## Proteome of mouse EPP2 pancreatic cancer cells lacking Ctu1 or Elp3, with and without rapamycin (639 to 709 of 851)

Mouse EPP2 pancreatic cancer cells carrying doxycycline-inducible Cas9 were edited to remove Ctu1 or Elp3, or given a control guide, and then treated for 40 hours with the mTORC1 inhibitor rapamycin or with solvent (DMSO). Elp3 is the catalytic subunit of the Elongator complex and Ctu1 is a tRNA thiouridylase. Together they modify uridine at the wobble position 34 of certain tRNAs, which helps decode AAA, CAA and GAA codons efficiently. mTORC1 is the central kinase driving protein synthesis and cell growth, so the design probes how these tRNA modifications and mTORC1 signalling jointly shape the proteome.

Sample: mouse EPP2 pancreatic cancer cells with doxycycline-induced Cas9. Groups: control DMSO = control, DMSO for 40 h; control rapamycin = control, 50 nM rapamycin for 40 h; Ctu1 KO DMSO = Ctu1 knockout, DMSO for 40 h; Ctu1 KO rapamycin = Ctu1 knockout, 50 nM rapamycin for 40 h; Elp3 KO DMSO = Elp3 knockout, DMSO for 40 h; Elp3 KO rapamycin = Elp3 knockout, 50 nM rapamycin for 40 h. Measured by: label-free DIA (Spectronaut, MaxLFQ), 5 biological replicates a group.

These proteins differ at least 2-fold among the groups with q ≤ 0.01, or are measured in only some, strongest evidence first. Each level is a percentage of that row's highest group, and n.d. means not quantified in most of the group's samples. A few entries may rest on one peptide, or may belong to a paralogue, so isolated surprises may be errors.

  Serpinb1a (Leukocyte elastase inhibitor A); control DMSO = 48, control rapamycin = 44, Ctu1 KO DMSO = 52, Ctu1 KO rapamycin = 72, Elp3 KO DMSO = 86, Elp3 KO rapamycin = 100
  Ska2 (SKA complex subunit 2); control DMSO = 100, control rapamycin = 74, Ctu1 KO DMSO = 77, Ctu1 KO rapamycin = 55, Elp3 KO DMSO = 74, Elp3 KO rapamycin = 44
  Dync2li1 (Cytoplasmic dynein 2 light intermediate chain 1); control DMSO = 90, control rapamycin = 100, Ctu1 KO DMSO = 62, Ctu1 KO rapamycin = 53, Elp3 KO DMSO = 51, Elp3 KO rapamycin = 44
  Nek8 (Serine/threonine-protein kinase Nek8); control DMSO = 48, control rapamycin = 59, Ctu1 KO DMSO = 56, Ctu1 KO rapamycin = 100, Elp3 KO DMSO = 61, Elp3 KO rapamycin = 89
  Pdlim2 (PDZ and LIM domain protein 2); control DMSO = 42, control rapamycin = 70, Ctu1 KO DMSO = 49, Ctu1 KO rapamycin = 100, Elp3 KO DMSO = 41, Elp3 KO rapamycin = 88
  Hs1bp3 (HCLS1-binding protein 3); control DMSO = 55, control rapamycin = 68, Ctu1 KO DMSO = 55, Ctu1 KO rapamycin = 100, Elp3 KO DMSO = 50, Elp3 KO rapamycin = 83
  Eif3j1 (Eukaryotic translation initiation factor 3 subunit J-A); control DMSO = 100, control rapamycin = 74, Ctu1 KO DMSO = 65, Ctu1 KO rapamycin = 52, Elp3 KO DMSO = 57, Elp3 KO rapamycin = 45
  ENSEMBL:ENSBTAP00000007350 (taurus) similar to Complement C4-A precursor); control DMSO = 33, control rapamycin = 51, Ctu1 KO DMSO = 51, Ctu1 KO rapamycin = 87, Elp3 KO DMSO = 73, Elp3 KO rapamycin = 100
  Ftsj3 (pre-rRNA 2'-O-ribose RNA methyltransferase FTSJ3); control DMSO = 100, control rapamycin = 66, Ctu1 KO DMSO = 84, Ctu1 KO rapamycin = 47, Elp3 KO DMSO = 96, Elp3 KO rapamycin = 50
  Ifi47 (GTP-binding protein); control DMSO = 32, control rapamycin = 80, Ctu1 KO DMSO = 54, Ctu1 KO rapamycin = 100, Elp3 KO DMSO = 51, Elp3 KO rapamycin = 88
  Pin4 (Peptidyl-prolyl cis-trans isomerase NIMA-interacting 4); control DMSO = 100, control rapamycin = 96, Ctu1 KO DMSO = 85, Ctu1 KO rapamycin = 47, Elp3 KO DMSO = 72, Elp3 KO rapamycin = 39
  Donson (Protein downstream neighbor of Son); control DMSO = 100, control rapamycin = 70, Ctu1 KO DMSO = 80, Ctu1 KO rapamycin = 40, Elp3 KO DMSO = 67, Elp3 KO rapamycin = 46
  Sdad1 (Protein SDA1 homolog); control DMSO = 100, control rapamycin = 68, Ctu1 KO DMSO = 74, Ctu1 KO rapamycin = 47, Elp3 KO DMSO = 96, Elp3 KO rapamycin = 55
  Lhpp (Phospholysine phosphohistidine inorganic pyrophosphate phosphatase); control DMSO = 46, control rapamycin = 51, Ctu1 KO DMSO = 72, Ctu1 KO rapamycin = 90, Elp3 KO DMSO = 71, Elp3 KO rapamycin = 100
  Rb1 (Retinoblastoma-associated protein); control DMSO = 49, control rapamycin = 71, Ctu1 KO DMSO = 61, Ctu1 KO rapamycin = 100, Elp3 KO DMSO = 43, Elp3 KO rapamycin = 89
  Met (Hepatocyte growth factor receptor); control DMSO = 100, control rapamycin = 74, Ctu1 KO DMSO = 92, Ctu1 KO rapamycin = 63, Elp3 KO DMSO = 76, Elp3 KO rapamycin = 49
  Naaa (N-acylethanolamine-hydrolyzing acid amidase); control DMSO = 38, control rapamycin = 36, Ctu1 KO DMSO = 42, Ctu1 KO rapamycin = 66, Elp3 KO DMSO = 64, Elp3 KO rapamycin = 100
  Znhit3 (Zinc finger HIT domain-containing protein 3); control DMSO = 100, control rapamycin = 84, Ctu1 KO DMSO = 82, Ctu1 KO rapamycin = 65, Elp3 KO DMSO = 68, Elp3 KO rapamycin = 45
  Calcrl (Calcitonin gene-related peptide type 1 receptor); control DMSO = 62, control rapamycin = 38, Ctu1 KO DMSO = 58, Ctu1 KO rapamycin = 67, Elp3 KO DMSO = 100, Elp3 KO rapamycin = 92
  Imp3 (U3 small nucleolar ribonucleoprotein protein IMP3); control DMSO = 100, control rapamycin = 78, Ctu1 KO DMSO = 60, Ctu1 KO rapamycin = 46, Elp3 KO DMSO = 63, Elp3 KO rapamycin = 45
  Rnps1 (RNA-binding protein with serine-rich domain 1); control DMSO = 100, control rapamycin = 91, Ctu1 KO DMSO = 86, Ctu1 KO rapamycin = 50, Elp3 KO DMSO = 84, Elp3 KO rapamycin = 46
  Zcchc2 (Zinc finger CCHC domain-containing protein 2); control DMSO = 83, control rapamycin = 66, Ctu1 KO DMSO = 100, Ctu1 KO rapamycin = 55, Elp3 KO DMSO = 90, Elp3 KO rapamycin = 49
  Plin3 (Perilipin-3); control DMSO = 46, control rapamycin = 65, Ctu1 KO DMSO = 57, Ctu1 KO rapamycin = 93, Elp3 KO DMSO = 67, Elp3 KO rapamycin = 100
  Apbb1 (Amyloid beta precursor protein binding family B member 1); control DMSO = 100, control rapamycin = 88, Ctu1 KO DMSO = 54, Ctu1 KO rapamycin = 51, Elp3 KO DMSO = 43, Elp3 KO rapamycin = 48
  Epha2 (Ephrin type-A receptor 2); control DMSO = 37, control rapamycin = 52, Ctu1 KO DMSO = 50, Ctu1 KO rapamycin = 93, Elp3 KO DMSO = 67, Elp3 KO rapamycin = 100
  Greb1l (GREB1-like protein); control DMSO = 92, control rapamycin = 100, Ctu1 KO DMSO = 72, Ctu1 KO rapamycin = 61, Elp3 KO DMSO = 54, Elp3 KO rapamycin = 46
  Gm6871 (Predicted gene 6871); control DMSO = 90, control rapamycin = 100, Ctu1 KO DMSO = 81, Ctu1 KO rapamycin = 63, Elp3 KO DMSO = 81, Elp3 KO rapamycin = 30
  Bcl9l (B-cell CLL/lymphoma 9-like protein); control DMSO = 81, control rapamycin = 100, Ctu1 KO DMSO = 80, Ctu1 KO rapamycin = 62, Elp3 KO DMSO = 49, Elp3 KO rapamycin = 40
  Cdipt (CDP-diacylglycerol--inositol 3-phosphatidyltransferase); control DMSO = 51, control rapamycin = 50, Ctu1 KO DMSO = 47, Ctu1 KO rapamycin = 77, Elp3 KO DMSO = 65, Elp3 KO rapamycin = 100
  Tceanc2 (Transcription elongation factor A N-terminal and central domain-containing protein 2); control DMSO = 100, control rapamycin = 69, Ctu1 KO DMSO = 57, Ctu1 KO rapamycin = 43, Elp3 KO DMSO = 55, Elp3 KO rapamycin = 48
  Scarb2 (Lysosome membrane protein 2); control DMSO = 28, control rapamycin = 54, Ctu1 KO DMSO = 51, Ctu1 KO rapamycin = 88, Elp3 KO DMSO = 100, Elp3 KO rapamycin = 91
  Nolc1 (Nucleolar and coiled-body phosphoprotein 1); control DMSO = 100, control rapamycin = 70, Ctu1 KO DMSO = 83, Ctu1 KO rapamycin = 48, Elp3 KO DMSO = 96, Elp3 KO rapamycin = 55
  Tbc1d20 (TBC1 domain family member 20); control DMSO = 40, control rapamycin = 47, Ctu1 KO DMSO = 54, Ctu1 KO rapamycin = 68, Elp3 KO DMSO = 55, Elp3 KO rapamycin = 100
  Eml2 (Echinoderm microtubule-associated protein-like 2); control DMSO = 49, control rapamycin = 60, Ctu1 KO DMSO = 43, Ctu1 KO rapamycin = 92, Elp3 KO DMSO = 46, Elp3 KO rapamycin = 100
  Rbmx2 (RNA-binding motif protein, X-linked 2); control DMSO = 100, control rapamycin = 68, Ctu1 KO DMSO = 71, Ctu1 KO rapamycin = 49, Elp3 KO DMSO = 67, Elp3 KO rapamycin = 50
  Mphosph10 (U3 small nucleolar ribonucleoprotein protein MPP10); control DMSO = 100, control rapamycin = 84, Ctu1 KO DMSO = 57, Ctu1 KO rapamycin = 46, Elp3 KO DMSO = 65, Elp3 KO rapamycin = 49
  Mphosph6 (M-phase phosphoprotein 6); control DMSO = 100, control rapamycin = 88, Ctu1 KO DMSO = 81, Ctu1 KO rapamycin = 57, Elp3 KO DMSO = 72, Elp3 KO rapamycin = 49
  Utp3 (Something about silencing protein 10); control DMSO = 100, control rapamycin = 74, Ctu1 KO DMSO = 64, Ctu1 KO rapamycin = 47, Elp3 KO DMSO = 86, Elp3 KO rapamycin = 61
  Brd8 (Bromodomain-containing protein 8); control DMSO = 100, control rapamycin = 89, Ctu1 KO DMSO = 90, Ctu1 KO rapamycin = 49, Elp3 KO DMSO = 83, Elp3 KO rapamycin = 55
  Rhob (Rho-related GTP-binding protein RhoB); control DMSO = 46, control rapamycin = 57, Ctu1 KO DMSO = 52, Ctu1 KO rapamycin = 86, Elp3 KO DMSO = 59, Elp3 KO rapamycin = 100
  Agrn (Agrin); control DMSO = 100, control rapamycin = 78, Ctu1 KO DMSO = 78, Ctu1 KO rapamycin = 45, Elp3 KO DMSO = 74, Elp3 KO rapamycin = 51
  Lpin1 (Phosphatidate phosphatase LPIN1); control DMSO = 100, control rapamycin = 89, Ctu1 KO DMSO = 71, Ctu1 KO rapamycin = 64, Elp3 KO DMSO = 36, Elp3 KO rapamycin = 33
  Rps29 (Small ribosomal subunit protein uS14); control DMSO = 100, control rapamycin = 87, Ctu1 KO DMSO = 95, Ctu1 KO rapamycin = 67, Elp3 KO DMSO = 100, Elp3 KO rapamycin = 46
  Ap5b1 (AP-5 complex subunit beta-1); control DMSO = 66, control rapamycin = 71, Ctu1 KO DMSO = 60, Ctu1 KO rapamycin = 100, Elp3 KO DMSO = 45, Elp3 KO rapamycin = 76
  Atf4 (Cyclic AMP-dependent transcription factor ATF-4); control DMSO = 82, control rapamycin = 43, Ctu1 KO DMSO = 82, Ctu1 KO rapamycin = 72, Elp3 KO DMSO = 100, Elp3 KO rapamycin = 61
  Sbno2 (Protein strawberry notch homolog 2); control DMSO = 100, control rapamycin = 82, Ctu1 KO DMSO = 97, Ctu1 KO rapamycin = 51, Elp3 KO DMSO = 80, Elp3 KO rapamycin = 44
  Limch1 (LIM and calponin homology domains-containing protein 1); control DMSO = 48, control rapamycin = 53, Ctu1 KO DMSO = 56, Ctu1 KO rapamycin = 73, Elp3 KO DMSO = 54, Elp3 KO rapamycin = 100
  Trim27 (Zinc finger protein RFP); control DMSO = 100, control rapamycin = 95, Ctu1 KO DMSO = 91, Ctu1 KO rapamycin = 56, Elp3 KO DMSO = 90, Elp3 KO rapamycin = 49
  Hirip3 (HIRA-interacting protein 3); control DMSO = 94, control rapamycin = 100, Ctu1 KO DMSO = 90, Ctu1 KO rapamycin = 56, Elp3 KO DMSO = 72, Elp3 KO rapamycin = 47
  Rnf4 (E3 ubiquitin-protein ligase RNF4); control DMSO = 86, control rapamycin = 100, Ctu1 KO DMSO = 80, Ctu1 KO rapamycin = 54, Elp3 KO DMSO = 68, Elp3 KO rapamycin = 48
  Nucb1 (Nucleobindin-1); control DMSO = 46, control rapamycin = 63, Ctu1 KO DMSO = 56, Ctu1 KO rapamycin = 86, Elp3 KO DMSO = 57, Elp3 KO rapamycin = 100
  Gpr89 (Golgi pH regulator); control DMSO = 62, control rapamycin = 44, Ctu1 KO DMSO = 47, Ctu1 KO rapamycin = 71, Elp3 KO DMSO = 70, Elp3 KO rapamycin = 100
  Rilpl2 (RILP-like protein 2); control DMSO = 100, control rapamycin = 76, Ctu1 KO DMSO = 68, Ctu1 KO rapamycin = 50, Elp3 KO DMSO = 49, Elp3 KO rapamycin = 40
  Nusap1 (Nucleolar and spindle-associated protein 1); control DMSO = 100, control rapamycin = 71, Ctu1 KO DMSO = 64, Ctu1 KO rapamycin = 48, Elp3 KO DMSO = 61, Elp3 KO rapamycin = 50
  Talpid3 (Protein TALPID3); control DMSO = 100, control rapamycin = 75, Ctu1 KO DMSO = 82, Ctu1 KO rapamycin = 48, Elp3 KO DMSO = 64, Elp3 KO rapamycin = 57
  Usp1 (Ubiquitin carboxyl-terminal hydrolase 1); control DMSO = 94, control rapamycin = 100, Ctu1 KO DMSO = 100, Ctu1 KO rapamycin = 49, Elp3 KO DMSO = 82, Elp3 KO rapamycin = 55
  Pkn3 (Serine/threonine-protein kinase N3); control DMSO = 100, control rapamycin = 60, Ctu1 KO DMSO = 74, Ctu1 KO rapamycin = 46, Elp3 KO DMSO = 65, Elp3 KO rapamycin = 54
  Ube2s (Ubiquitin-conjugating enzyme E2 S); control DMSO = 91, control rapamycin = 79, Ctu1 KO DMSO = 97, Ctu1 KO rapamycin = 51, Elp3 KO DMSO = 100, Elp3 KO rapamycin = 49
  Dda1 (DET1- and DDB1-associated protein 1); control DMSO = 100, control rapamycin = 76, Ctu1 KO DMSO = 91, Ctu1 KO rapamycin = 52, Elp3 KO DMSO = 65, Elp3 KO rapamycin = 49
  Csad (Cysteine sulfinic acid decarboxylase); control DMSO = 48, control rapamycin = 79, Ctu1 KO DMSO = 57, Ctu1 KO rapamycin = 100, Elp3 KO DMSO = 51, Elp3 KO rapamycin = 90
  Ecm1 (Extracellular matrix protein 1); control DMSO = 48, control rapamycin = 61, Ctu1 KO DMSO = 68, Ctu1 KO rapamycin = 100, Elp3 KO DMSO = 58, Elp3 KO rapamycin = 89
  Tmem68 (DGAT1/2-independent enzyme synthesizing storage lipids); control DMSO = 48, control rapamycin = 60, Ctu1 KO DMSO = 65, Ctu1 KO rapamycin = 82, Elp3 KO DMSO = 82, Elp3 KO rapamycin = 100
  Ackr3 (Atypical chemokine receptor 3); control DMSO = 35, control rapamycin = 100, Ctu1 KO DMSO = 58, Ctu1 KO rapamycin = 74, Elp3 KO DMSO = 69, Elp3 KO rapamycin = 87
  Higd1a (HIG1 domain family member 1A, mitochondrial); control DMSO = 100, control rapamycin = 54, Ctu1 KO DMSO = 83, Ctu1 KO rapamycin = 43, Elp3 KO DMSO = 69, Elp3 KO rapamycin = 46
  Dbn1 (Drebrin); control DMSO = 48, control rapamycin = 80, Ctu1 KO DMSO = 54, Ctu1 KO rapamycin = 100, Elp3 KO DMSO = 54, Elp3 KO rapamycin = 96
  Ube2g1 (Ubiquitin-conjugating enzyme E2 G1); control DMSO = 100, control rapamycin = 77, Ctu1 KO DMSO = 77, Ctu1 KO rapamycin = 61, Elp3 KO DMSO = 63, Elp3 KO rapamycin = 49
  Fez1 (Fasciculation and elongation protein zeta-1); control DMSO = 42, control rapamycin = 79, Ctu1 KO DMSO = 85, Ctu1 KO rapamycin = 100, Elp3 KO DMSO = 72, Elp3 KO rapamycin = 100
  Neo1 (Neogenin); control DMSO = 49, control rapamycin = 61, Ctu1 KO DMSO = 66, Ctu1 KO rapamycin = 83, Elp3 KO DMSO = 81, Elp3 KO rapamycin = 100
  Phlpp1 (PH domain leucine-rich repeat-containing protein phosphatase 1); control DMSO = 49, control rapamycin = 60, Ctu1 KO DMSO = 87, Ctu1 KO rapamycin = 70, Elp3 KO DMSO = 100, Elp3 KO rapamycin = 71
  Acat2 (Acetyl-CoA acetyltransferase, cytosolic); control DMSO = 100, control rapamycin = 94, Ctu1 KO DMSO = 71, Ctu1 KO rapamycin = 57, Elp3 KO DMSO = 57, Elp3 KO rapamycin = 49
  Pja2 (E3 ubiquitin-protein ligase Praja-2); control DMSO = 97, control rapamycin = 82, Ctu1 KO DMSO = 100, Ctu1 KO rapamycin = 56, Elp3 KO DMSO = 74, Elp3 KO rapamycin = 45